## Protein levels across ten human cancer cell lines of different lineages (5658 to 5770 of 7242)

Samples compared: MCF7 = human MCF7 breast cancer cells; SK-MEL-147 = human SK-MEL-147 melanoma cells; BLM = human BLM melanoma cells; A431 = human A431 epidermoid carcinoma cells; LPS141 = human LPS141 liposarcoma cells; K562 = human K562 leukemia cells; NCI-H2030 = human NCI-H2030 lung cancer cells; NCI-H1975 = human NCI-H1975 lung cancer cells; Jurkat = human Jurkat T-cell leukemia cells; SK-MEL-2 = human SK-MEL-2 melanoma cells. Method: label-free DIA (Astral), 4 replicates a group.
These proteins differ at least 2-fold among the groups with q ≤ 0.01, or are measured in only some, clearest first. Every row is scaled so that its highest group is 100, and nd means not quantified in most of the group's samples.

| Gene name | Name | MCF7 | SK-MEL-147 | BLM | A431 | LPS141 | K562 | NCI-H2030 | NCI-H1975 | Jurkat | SK-MEL-2 |
| --- | --- | --- | --- | --- | --- | --- | --- | --- | --- | --- | --- |
| CST7 | Cystatin-F | nd | 27 | nd | nd | nd | nd | nd | nd | 100 | nd |
| PITRM1 | Presequence protease, mitochondrial | 85 | 40 | 49 | 47 | 61 | 47 | 84 | 100 | 48 | 68 |
| DTD2 | D-aminoacyl-tRNA deacylase 2 | 100 | nd | nd | nd | nd | nd | 66 | 26 | nd | 26 |
| MROH1 | Maestro heat-like repeat-containing protein family member 1 | 100 | 31 | nd | 26 | 37 | nd | nd | nd | nd | nd |
| TIPIN | TIMELESS-interacting protein | 42 | 43 | 32 | 58 | 44 | 48 | 61 | 48 | 100 | 38 |
| ANTXR1 | Anthrax toxin receptor 1 | nd | 100 | 66 | 67 | 98 | nd | 24 | nd | nd | 61 |
| DPYD | Dihydropyrimidine dehydrogenase [NADP(+)] | nd | 41 | 65 | 100 | 70 | nd | 41 | 94 | 25 | nd |
| RASGRP2 | RAS guanyl-releasing protein 2 | nd | nd | nd | nd | nd | 24 | nd | nd | 100 | nd |
| STRIP2 | Striatin-interacting protein 2 | nd | 33 | 38 | 39 | 35 | 100 | 34 | 86 | nd | 50 |
| CRYAB | Alpha-crystallin B chain | nd | nd | nd | nd | nd | 13 | nd | nd | nd | 100 |
| ST7 | Suppressor of tumorigenicity 7 protein | 38 | 54 | 71 | 54 | 44 | 100 | 37 | 67 | 42 | 72 |
| EEF1B2 | Elongation factor 1-beta | 66 | 100 | 93 | 48 | 81 | 62 | 85 | 91 | 83 | 58 |
| SUFU | Suppressor of fused homolog | 55 | 76 | 51 | 50 | 100 | 32 | 41 | 70 | 31 | 49 |
| ZEB1 | Zinc finger E-box-binding homeobox 1 | nd | 100 | 96 | nd | 78 | nd | 51 | 47 | 98 | nd |
| ZBTB4 | Zinc finger and BTB domain-containing protein 4 | 100 | 46 | 16 | 28 | 32 | nd | 25 | 39 | nd | 43 |
| TBC1D10B | TBC1 domain family member 10B | 100 | 59 | 82 | 70 | 53 | 87 | 42 | 62 | 94 | 61 |
| TMBIM6 | Bax inhibitor 1 | 78 | 39 | 31 | 100 | 40 | 52 | 39 | 48 | 43 | 54 |
| FBXO42 | F-box only protein 42 | 48 | 59 | 76 | 66 | 74 | 66 | 49 | 49 | 100 | 34 |
| PDCL | Phosducin-like protein | 100 | 43 | 49 | 63 | 61 | 75 | 67 | 59 | 66 | 43 |
| CDCA3 | Cell division cycle-associated protein 3 | 25 | 32 | 100 | 65 | 82 | 59 | 78 | 50 | nd | 40 |
| UBFD1 | Ubiquitin domain-containing protein UBFD1 | 100 | 51 | 50 | 80 | 41 | 78 | 66 | 37 | 78 | 68 |
| PPP4R3B | Serine/threonine-protein phosphatase 4 regulatory subunit 3B | 51 | 74 | 43 | 55 | 66 | 64 | 52 | 92 | 100 | 70 |
| EPC1 | Enhancer of polycomb homolog 1 | 78 | 67 | 70 | 37 | 70 | 56 | 91 | 61 | 100 | 62 |
| HRH1 | Histamine H1 receptor | nd | 32 | 83 | nd | 100 | nd | 49 | 73 | nd | 28 |
| KIF23 | Kinesin-like protein KIF23 | 47 | 69 | 100 | 73 | 95 | 44 | 86 | 76 | 55 | 71 |
| EMC3 | ER membrane protein complex subunit 3 | 100 | 37 | 47 | 52 | 71 | 57 | 58 | 58 | 47 | 62 |
| ACAD10 | Acyl-CoA dehydrogenase family member 10 | 61 | 33 | 68 | 72 | 51 | 92 | 36 | 47 | 76 | 100 |
| PFDN1 | Prefoldin subunit 1 | 71 | 100 | 81 | 64 | 77 | 82 | 55 | 68 | 45 | 50 |
| RFX7 | DNA-binding protein RFX7 | 38 | 46 | 25 | 42 | 40 | 27 | 32 | 32 | 100 | 38 |
| YEATS2 | YEATS domain-containing protein 2 | 64 | 100 | 93 | 69 | 83 | 62 | 42 | 87 | 73 | 89 |
| GALK2 | N-acetylgalactosamine kinase | 44 | 24 | 41 | 78 | nd | 100 | 86 | nd | 38 | 76 |
| MUS81 | Structure-specific endonuclease subunit MUS81 | 39 | 93 | 52 | 45 | 68 | 95 | 35 | 30 | 100 | 41 |
| EDIL3 | EGF-like repeat and discoidin I-like domain-containing protein 3 | nd | 93 | nd | nd | 72 | nd | 100 | 39 | nd | nd |
| PNMA2 | Paraneoplastic antigen Ma2 | nd | nd | nd | nd | 29 | nd | nd | nd | 100 | nd |
| SPG11 | Spatacsin | 92 | 51 | 48 | 70 | 100 | 81 | 89 | 67 | 77 | 63 |
| SDHAF2 | Succinate dehydrogenase assembly factor 2, mitochondrial | 80 | 57 | nd | 42 | nd | 28 | nd | 100 | nd | nd |
| PBX3 | Pre-B-cell leukemia transcription factor 3 | 41 | 100 | 34 | nd | 31 | nd | nd | nd | nd | 41 |
| IFT172 | Intraflagellar transport protein 172 homolog | 53 | 46 | 100 | 89 | 59 | 48 | 48 | 72 | 42 | 48 |
| WWTR1 | WW domain-containing transcription regulator protein 1 | 28 | 76 | 44 | 61 | 100 | nd | 70 | 63 | nd | 61 |
| SGMS1 | Phosphatidylcholine:ceramide cholinephosphotransferase 1 | 93 | 65 | 42 | 40 | 82 | 92 | 36 | 100 | nd | 33 |
| PRDM15 | PR domain zinc finger protein 15 | 100 | 67 | nd | 32 | 82 | 46 | 53 | 39 | 100 | 70 |
| H2BC12L | Histone H2B type F-S | 36 | 54 | 25 | 38 | 51 | 100 | 26 | 35 | 66 | 25 |
| MTRES1 | Mitochondrial transcription rescue factor 1 | 100 | 22 | 71 | 33 | 59 | 49 | 29 | 75 | 86 | 69 |
| INTS11 | Integrator complex subunit 11 | 51 | 76 | 62 | 76 | 62 | 65 | 68 | 45 | 100 | 84 |
| TSNAX | Translin-associated protein X | 55 | 53 | 46 | 66 | 60 | 100 | 55 | 43 | 75 | 70 |
| NDFIP2 | NEDD4 family-interacting protein 2 | 32 | 49 | 47 | 51 | 100 | 31 | 29 | nd | nd | 28 |
| VMA21 | Vacuolar ATPase assembly integral membrane protein VMA21 | 100 | nd | 31 | 59 | 29 | 22 | 39 | 36 | 31 | 80 |
| LOX | Protein-lysine 6-oxidase | nd | 52 | 38 | nd | 72 | nd | nd | 100 | nd | nd |
| RRP36 | Ribosomal RNA processing protein 36 homolog | 49 | 75 | 69 | 63 | 56 | 51 | 100 | 56 | 56 | 55 |
| ZNF516 | Zinc finger protein 516 | 46 | 80 | 38 | nd | 100 | nd | nd | 25 | 28 | 37 |
| ACTMAP | Actin maturation protease | 60 | 52 | 78 | 56 | 40 | 81 | 79 | nd | 100 | 88 |
| PHF21A | PHD finger protein 21A | 23 | 79 | 86 | 66 | 66 | 100 | 68 | 73 | 72 | 49 |
| NDUFV3 | NADH dehydrogenase [ubiquinone] flavoprotein 3, mitochondrial | 52 | 46 | 53 | 38 | 36 | 100 | 93 | 67 | 44 | 71 |
| PTDSS1 | Phosphatidylserine synthase 1 | 100 | 32 | 30 | 64 | 57 | 35 | 26 | 35 | 52 | 51 |
| VCX/VCX3B/VCX2/… | Variable charge X-linked protein 1 | nd | nd | nd | nd | nd | 100 | nd | nd | nd | 19 |
| RFWD3 | E3 ubiquitin-protein ligase RFWD3 | 31 | 49 | 51 | 53 | 55 | 43 | 100 | 41 | 64 | 47 |
| CABP7 | Calcium-binding protein 7 | nd | nd | 31 | nd | nd | nd | 100 | 21 | nd | nd |
| MAPKAP1 | Target of rapamycin complex 2 subunit MAPKAP1 | 61 | 69 | 58 | 63 | 92 | 47 | 54 | 100 | 59 | 34 |
| UNC5B | Netrin receptor UNC5B | nd | nd | nd | nd | 29 | 100 | nd | nd | nd | nd |
| CEP135 | Centrosomal protein of 135 kDa | nd | 71 | 70 | 87 | 92 | 76 | 48 | 48 | 100 | 69 |
| MEX3A | RNA-binding protein MEX3A | 29 | 100 | 47 | nd | nd | 33 | 27 | 30 | nd | nd |
| PJA1 | E3 ubiquitin-protein ligase Praja-1 | nd | 24 | nd | 91 | 40 | nd | 47 | 100 | 55 | nd |
| TBC1D9 | TBC1 domain family member 9 | 100 | 32 | nd | nd | nd | nd | 21 | 44 | nd | 34 |
| POMGNT2 | Protein O-linked-mannose beta-1,4-N-acetylglucosaminyltransferase 2 | 56 | 49 | 62 | 41 | 84 | 47 | 74 | 82 | 73 | 100 |
| EIF4A1 | Eukaryotic initiation factor 4A-I | 55 | 68 | 70 | 56 | 61 | 43 | 51 | 100 | 55 | 62 |
| RTEL1 | Regulator of telomere elongation helicase 1 | 44 | 57 | 45 | nd | 40 | 27 | 100 | 32 | nd | 38 |
| MIS18BP1 | Mis18-binding protein 1 | 51 | 85 | 100 | 88 | 54 | 58 | 96 | 59 | 57 | 42 |
| POLR2L | DNA-directed RNA polymerases I, II, and III subunit RPABC5 | 59 | 100 | 98 | 81 | 72 | 46 | 71 | 55 | 57 | 92 |
| TADA1 | Transcriptional adapter 1 | 70 | 28 | 58 | 67 | 72 | 50 | 31 | 65 | 100 | 67 |
| SUOX | Sulfite oxidase, mitochondrial | 100 | 52 | 36 | nd | 45 | 35 | 64 | nd | nd | 32 |
| AGGF1 | Angiogenic factor with G patch and FHA domains 1 | 82 | 66 | 100 | 82 | 76 | 38 | 64 | 55 | 87 | 67 |
| GPX7 | Glutathione peroxidase 7 | nd | nd | 30 | nd | 100 | nd | nd | nd | nd | nd |
| TFAP2A | Transcription factor AP-2-alpha | nd | nd | 35 | 100 | nd | nd | 72 | 83 | nd | 82 |
| LEPROTL1 | Leptin receptor overlapping transcript-like 1 | 49 | 44 | 46 | 42 | 69 | 44 | 26 | 46 | 44 | 100 |
| CETN3 | Centrin-3 | 44 | 33 | 30 | 50 | 39 | 61 | 64 | 27 | 100 | 29 |
| DMAC2 | Distal membrane-arm assembly complex protein 2 | 87 | 54 | 100 | 84 | 41 | 74 | 88 | 67 | 43 | 62 |
| SKI | Ski oncogene | nd | nd | 100 | 79 | 28 | 42 | 44 | 49 | 77 | 34 |
| AP4S1 | AP-4 complex subunit sigma-1 | 100 | 46 | 52 | 49 | 43 | 31 | 70 | 40 | 61 | 44 |
| WDR54 | WD repeat-containing protein 54 | 55 | 75 | 86 | 100 | 72 | nd | 86 | 43 | 86 | 38 |
| NRBF2 | Nuclear receptor-binding factor 2 | 29 | 72 | 100 | 52 | 65 | 68 | 47 | 71 | 62 | 77 |
| SLC43A1 | Large neutral amino acids transporter small subunit 3 | nd | 17 | 13 | nd | 22 | 100 | nd | 19 | 31 | 21 |
| POMT2 | Protein O-mannosyl-transferase 2 | 100 | 28 | 38 | 32 | 35 | 37 | 40 | 44 | nd | 53 |
| NUBPL | Iron-sulfur cluster transfer protein NUBPL | 84 | 86 | 40 | 59 | 50 | 48 | 65 | 69 | 42 | 100 |
| UBE2J2 | Ubiquitin-conjugating enzyme E2 J2 | 71 | 100 | 89 | 96 | 82 | 51 | 40 | 44 | 38 | 46 |
| PLEKHG2 | Pleckstrin homology domain-containing family G member 2 | 62 | 42 | 43 | 34 | 57 | 25 | 100 | nd | 24 | nd |
| KBTBD2 | Kelch repeat and BTB domain-containing protein 2 | 57 | 54 | 80 | 53 | 99 | 71 | 49 | 61 | 43 | 100 |
| DCUN1D1 | DCN1-like protein 1 | 91 | 61 | 87 | 100 | 77 | 43 | 52 | 71 | 54 | 83 |
| ATRIP | ATR-interacting protein | 36 | 41 | 70 | 56 | 64 | 47 | 49 | 100 | 45 | 61 |
| HBEGF | Proheparin-binding EGF-like growth factor | nd | 100 | 18 | nd | 28 | nd | nd | nd | nd | nd |
| AP4B1 | AP-4 complex subunit beta-1 | 100 | 44 | 46 | 51 | 72 | 36 | 66 | 36 | 52 | 47 |
| CBFA2T3 | Protein CBFA2T3 | nd | nd | nd | nd | nd | 100 | nd | nd | 22 | nd |
| GTPBP2 | GTP-binding protein 2 | nd | 19 | nd | 35 | 23 | 100 | nd | nd | nd | 34 |
| AGO1 | Protein argonaute-1 | 100 | 45 | 57 | 86 | 66 | 60 | 48 | 81 | 81 | 68 |
| FBXL17 | F-box/LRR-repeat protein 17 | 100 | 57 | 56 | 49 | 55 | 23 | 42 | nd | 31 | 53 |
| RWDD3 | RWD domain-containing protein 3 | nd | 30 | 39 | 100 | 76 | nd | 31 | nd | nd | 39 |
| CDH11 | Cadherin-11 | nd | nd | nd | nd | 100 | nd | 25 | 28 | nd | nd |
| HIKESHI | Protein Hikeshi | 91 | 84 | 96 | 67 | 38 | 60 | 95 | 100 | 96 | 78 |
| ZNF146 | Zinc finger protein OZF | 42 | 96 | 100 | 55 | 65 | 82 | 54 | 53 | 89 | 30 |
| KHK | Ketohexokinase | 89 | 55 | 40 | 52 | nd | 51 | 100 | nd | 76 | 45 |
| PLEKHA3 | Pleckstrin homology domain-containing family A member 3 | 65 | 100 | 76 | 25 | 76 | 27 | 54 | 48 | 67 | 81 |
| PSMF1 | Proteasome inhibitor PI31 subunit | 64 | 64 | 57 | 94 | 51 | 76 | 35 | 100 | 77 | 53 |
| ACTBL2 | Beta-actin-like protein 2 | 73 | 57 | 64 | 52 | 100 | 34 | 77 | 93 | 60 | 42 |
| ATP6V0A4 | V-type proton ATPase 116 kDa subunit a 4 | 25 | nd | nd | nd | nd | nd | nd | nd | nd | 100 |
| CWC25 | Pre-mRNA-splicing factor CWC25 homolog | 23 | 56 | 61 | 46 | 50 | 51 | 100 | 63 | 69 | 42 |
| LSM11 | U7 snRNA-associated Sm-like protein LSm11 | 54 | 47 | 39 | nd | 45 | 100 | 59 | 32 | 79 | 40 |
| EIF2AK3 | Eukaryotic translation initiation factor 2-alpha kinase 3 | 100 | 50 | 69 | 62 | 54 | 43 | 65 | 97 | 50 | 48 |
| CABLES1 | CDK5 and ABL1 enzyme substrate 1 | 20 | 37 | nd | nd | nd | nd | 61 | 76 | nd | 100 |
| DOCK5 | Dedicator of cytokinesis protein 5 | 25 | 41 | 44 | 18 | 40 | nd | 100 | 33 | 20 | 34 |
| STARD4 | StAR-related lipid transfer protein 4 | nd | 7 | nd | nd | 100 | nd | nd | nd | nd | 43 |
| APOBR | Apolipoprotein B receptor | nd | nd | nd | nd | nd | 100 | nd | nd | 19 | nd |
| PLAAT3 | Phospholipase A and acyltransferase 3 | 33 | 24 | 24 | nd | 100 | nd | 32 | nd | nd | 52 |
| ASXL1 | Polycomb group protein ASXL1 | nd | 63 | 72 | 48 | 100 | 75 | 41 | 31 | 44 | 44 |
| DNAJC25 | DnaJ homolog subfamily C member 25 | 38 | 100 | 60 | 32 | 72 | 51 | 70 | 79 | nd | 31 |